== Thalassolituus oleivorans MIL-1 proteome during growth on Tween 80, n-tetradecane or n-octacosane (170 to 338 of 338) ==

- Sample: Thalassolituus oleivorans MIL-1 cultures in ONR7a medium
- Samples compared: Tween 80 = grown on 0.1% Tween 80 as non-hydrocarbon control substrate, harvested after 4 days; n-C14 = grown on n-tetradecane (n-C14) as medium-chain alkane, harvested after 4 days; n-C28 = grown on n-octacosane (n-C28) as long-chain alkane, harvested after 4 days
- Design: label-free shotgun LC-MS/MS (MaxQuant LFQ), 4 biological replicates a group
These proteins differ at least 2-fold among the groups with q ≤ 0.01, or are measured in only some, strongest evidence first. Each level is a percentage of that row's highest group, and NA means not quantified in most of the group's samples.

gene,name,Tween 80,n-C14,n-C28
glnE,Glutamate-ammonia-ligase adenylyltransferase,100,35,19
htpG,Chaperone protein HtpG,83,100,40
TOL_2667,Glutathione S-transferase domain protein,23,NA,100
TOL_1908,Methyl-accepting transducer domain-containing protein,41,58,100
TOL_3051,Porin domain-containing protein,43,54,100
TOL_1245,DUF349 domain-containing protein,98,100,30
cobT,Nicotinate-nucleotide--dimethylbenzimidazole phosphoribosyltransferase,100,85,22
TOL_2616,RND type efflux pump involved in aminoglycoside resistance,39,100,99
TOL_1358,Uncharacterized protein,100,70,26
TOL_1561,Aldehyde dehydrogenase,36,54,100
TOL_0833,TPR repeat-containing protein,32,100,74
hflX,GTPase HflX,100,94,39
TOL_3521,Molybdenum cofactor biosynthesis protein B,100,98,37
TOL_0947,Cysteine desulfurase used in synthesis of Fe-S cluster (TRNA4-thiouridine sulfur transferase),100,83,35
TOL_1207,"RND transporter, HAE1/HME family, permease protein",100,38,31
TOL_1193,NAD-specific glutamate dehydrogenase,25,27,100
TOL_0712,3-oxoacyl-ACP reductase,100,53,39
TOL_0111,Phosphatidylserine decarboxylase proenzyme,30,28,100
TOL_1636,Citrate synthase,40,33,100
miaB,tRNA-2-methylthio-N(6)-dimethylallyladenosine synthase,31,100,73
TOL_0379,"Type VI secretion ATPase, ClpV1 family",43,57,100
TOL_1270,Nitroreductase,100,39,40
TOL_2510,CheA signal transduction histidine kinase,NA,31,100
TOL_1208,Multidrug resistance protein,100,45,45
TOL_2536,EpsT,100,96,38
TOL_2208,Acyl-CoA synthetases (AMP-forming)/AMP-acid ligases II,40,100,39
TOL_1848,Peptidylprolyl isomerase,47,63,100
TOL_1785,Methyl-accepting chemotaxis protein,37,38,100
TOL_3193,Alkyl hydroperoxide reductase subunit F,100,96,40
TOL_1976,Histidine triad family protein VC2075,21,38,100
ispH,4-hydroxy-3-methylbut-2-enyl diphosphate reductase,56,100,34
TOL_0910,GCVT N-terminal domain-containing protein,100,97,36
TOL_0369,DotU,35,49,100
TOL_0621,Uncharacterized protein,52,45,100
TOL_1891,Uncharacterized protein,32,31,100
fumC,Fumarate hydratase class II,100,86,31
TOL_0718,Inner membrane protein yqiK,46,48,100
TOL_2099,Acyl-CoA thioesterase II,100,33,39
TOL_2449,Pirin-related protein,100,71,30
TOL_1519,PrpE protein,32,49,100
TOL_2924,RND type efflux pump involved in aminoglycoside resistance,NA,26,100
rlmN,Dual-specificity RNA methyltransferase RlmN,41,100,30
ribH,"6,7-dimethyl-8-ribityllumazine synthase",100,42,57
TOL_1833,"Sulfite reductase, beta subunit (Hemoprotein)",48,100,82
TOL_0047,Short-chain alcohol dehydrogenase-like protein,100,32,40
TOL_1246,Alpha/beta hydrolase fold protein,37,37,100
TOL_3500,GmrSD restriction endonucleases N-terminal domain-containing protein,36,100,47
TOL_3511,Bacterial Ig-like domain-containing protein,NA,31,100
TOL_2472,Ribonucleotide-diphosphate reductase beta subunit,100,97,48
TOL_0524,Medium-chain-fatty-acid--CoA ligase,51,47,100
metK,S-adenosylmethionine synthase,49,62,100
TOL_3145,"3,4-dihydroxy-2-butanone 4-phosphate synthase",100,53,47
TOL_0960,Import inner membrane translocase subunit Tim44,80,100,35
TOL_1059,Response regulator receiver modulated diguanylate cyclase,27,100,NA
TOL_3241,Type 4 fimbrial biogenesis protein PilN,53,46,100
TOL_2352,FeS assembly SUF system protein SufT,86,100,38
TOL_0904,DUF4442 domain-containing protein,57,43,100
TOL_1460,Late embryogenesis abundant protein,100,58,40
hisD,Histidinol dehydrogenase,100,96,39
TOL_2205,Glycosyltransferase,37,100,31
TOL_0628,Alkaline phosphatase,29,NA,100
TOL_1486,Putative CheW protein,39,39,100
msrB,Peptide methionine sulfoxide reductase MsrB,100,40,NA
TOL_0077,Cytochrome c4,56,44,100
TOL_1029,Leucine-binding protein domain-containing protein,NA,29,100
TOL_0587,Conjugal transfer protein TraF,100,46,61
TOL_2556,Uncharacterized protein,NA,33,100
bioA,Adenosylmethionine-8-amino-7-oxononanoate aminotransferase,82,100,39
TOL_0668,UDP-N-acetylmuramate:L-alanyl-gamma-D-glutamyl-meso-diaminopimelate ligase,100,82,40
TOL_3109,Ribonucleases G and E,100,63,42
TOL_0157,CheY-like receiver protein,67,39,100
ureG,Urease accessory protein UreG,55,100,39
mnmG,tRNA uridine 5-carboxymethylaminomethyl modification enzyme MnmG,32,100,34
TOL_1361,AcrA/AcrE family protein,63,39,100
TOL_3559,Delta-aminolevulinic acid dehydratase,100,72,49
ureC,Urease subunit alpha,100,77,44
rpsR,30S ribosomal protein S18,67,27,100
TOL_0558,Lipoprotein,83,43,100
TOL_0622,Uncharacterized protein,46,51,100
TOL_2776,Deoxyribodipyrimidine photolyase-related protein,100,96,45
TOL_0683,FMN-binding domain-containing protein,90,100,42
TOL_2153,Lipoprotein,100,54,50
TOL_2134,Quinolinate synthase,46,100,31
TOL_0401,Ubiquinol-cytochrome c reductase iron-sulfur subunit,48,50,100
TOL_1187,VWFA domain-containing protein,100,77,46
rimO,Ribosomal protein S12 methylthiotransferase RimO,37,80,100
TOL_1142,Photosynthesis system II assembly factor Ycf48/Hcf136-like domain-containing protein,67,46,100
TOL_3680,Uncharacterized protein,NA,35,100
pdxH,Pyridoxine/pyridoxamine 5-phosphate oxidase,100,45,47
TOL_0359,Methyl-accepting chemotaxis protein,40,67,100
TOL_2519,Fis family two component sigma-54 specific transcriptional regulator,33,100,28
TOL_2207,Cell wall biosynthesis glycosyltransferase,52,100,40
TOL_2596,Chemotaxis protein,46,41,100
TOL_1417,Uncharacterized protein,100,78,41
TOL_1132,DNA topoisomerase I,63,35,100
TOL_3624,Signal transduction histidine kinase,100,68,44
hslO,33 kDa chaperonin,83,100,40
TOL_3046,GTPase,48,89,100
metE,5-methyltetrahydropteroyltriglutamate--homocysteine methyltransferase,75,100,48
TOL_2195,Nucleoside-diphosphate-sugar pyrophosphorylase,63,100,38
TOL_3037,Sulfurtransferase,39,100,69
TOL_1532,FimV N-terminal domain-containing protein,58,38,100
TOL_3659,FecR protein domain-containing protein,52,42,100
TOL_3235,SPOR domain-containing protein,100,69,43
TOL_0686,CheY-like receiver protein,92,41,100
TOL_0022,Lipoprotein,47,48,100
TOL_1191,MoxR-like ATPase,100,79,46
atpF,ATP synthase subunit b,51,50,100
atpC,ATP synthase epsilon chain,81,34,100
TOL_1127,Lipoprotein,33,53,100
TOL_2211,Serine acetyltransferase,45,87,100
TOL_3052,Phosphate ABC transporter substrate-binding protein,47,54,100
dctP1,"TRAP dicarboxylate transporter, periplasmic subunit P",48,100,57
oadG,Probable oxaloacetate decarboxylase gamma chain,54,47,100
TOL_0192,Protein kinase putative,37,43,100
TOL_2530,Flagellin,61,40,100
TOL_2689,Sodium ion-translocating decarboxylase subunit beta,49,37,100
TOL_3341,Replicative DNA helicase,100,90,37
TOL_2840,FMN oxidoreductase,87,46,100
rplJ,50S ribosomal protein L10,65,48,100
TOL_1047,Response regulatory domain-containing protein,44,55,100
TOL_2112,Bifunctional KHG/KDPG aldolase,100,48,100
TOL_0044,"Oxidoreductase, short chain dehydrogenase/reductase family",100,NA,49
TOL_3306,Uncharacterized protein,44,58,100
TOL_2008,Transcriptional regulator Anr,64,100,48
TOL_2526,Peptide chain release factor 2,62,100,38
TOL_2332,Glutathione S-transferase-like protein,100,50,63
TOL_0629,Decarboxylase family protein,48,74,100
TOL_2474,Bacterioferritin comigratory protein,100,59,46
TOL_3329,Uncharacterized protein,51,100,41
TOL_2114,6-phosphogluconolactonase,72,48,100
gshB,Glutathione synthetase,100,86,44
TOL_1379,Hypothetical membrane protein,100,49,100
TOL_0953,Ancillary SecYEG translocon subunit,49,54,100
TOL_2420,Adenine deaminase,100,73,43
lipA,Lipoyl synthase,48,100,48
TOL_3035,Flagellar motor component,48,42,100
TOL_0650,Anthranilate synthase component II,100,73,43
rpmD,50S ribosomal protein L30,60,46,100
TOL_2992,Hydrolase yhcX,78,100,49
nqrD,Na(+)-translocating NADH-quinone reductase subunit D,51,46,100
TOL_1644,Large ribosomal RNA subunit accumulation protein YceD,65,100,46
TOL_0302,Putrescine-binding periplasmic protein,74,100,49
thiI,Probable tRNA sulfurtransferase,77,100,48
TOL_2772,Iron-dependent alcohol dehydrogenase,44,43,100
TOL_1504,HTH OST-type domain-containing protein,46,55,100
rplL,50S ribosomal protein L7/L12,53,46,100
TOL_0271,Response regulatory domain-containing protein,55,43,100
TOL_1558,Uncharacterized protein,40,57,100
TOL_2165,Membrane-fusion protein,100,48,52
rplP,50S ribosomal protein L16,70,49,100
TOL_2905,GGDEF domain-containing protein,50,64,100
TOL_2504,Anti-sigma F factor antagonist,69,41,100
greA,Transcription elongation factor GreA,64,47,100
TOL_0071,Uncharacterized protein,69,48,100
TOL_1606,Biopolymer transport protein,46,58,100
TOL_1188,von Willebrand factor A,100,81,47
TOL_2685,Amidotransferase,100,85,48
TOL_0058,Transglutaminase-like domain-containing protein,48,NA,100
TOL_3143,Riboflavin biosynthesis protein RibD,100,46,47
TOL_0283,Uncharacterized protein,49,100,64
TOL_0881,"Putative ABC-type multidrug transport system,ATPase and permease component",100,64,49
TOL_0993,Ferroxidase,70,50,100
TOL_0526,Enoyl-CoA hydratase/isomerase,48,60,100
TOL_3349,Flavodoxin,100,81,NA
TOL_0986,SHSP domain-containing protein,100,NA,NA
TOL_3272,Cytochrome c domain-containing protein,NA,NA,100
TOL_1175,Fatty acid desaturase domain protein,NA,100,NA
TOL_2423,Putative Oxidoreductase,NA,100,NA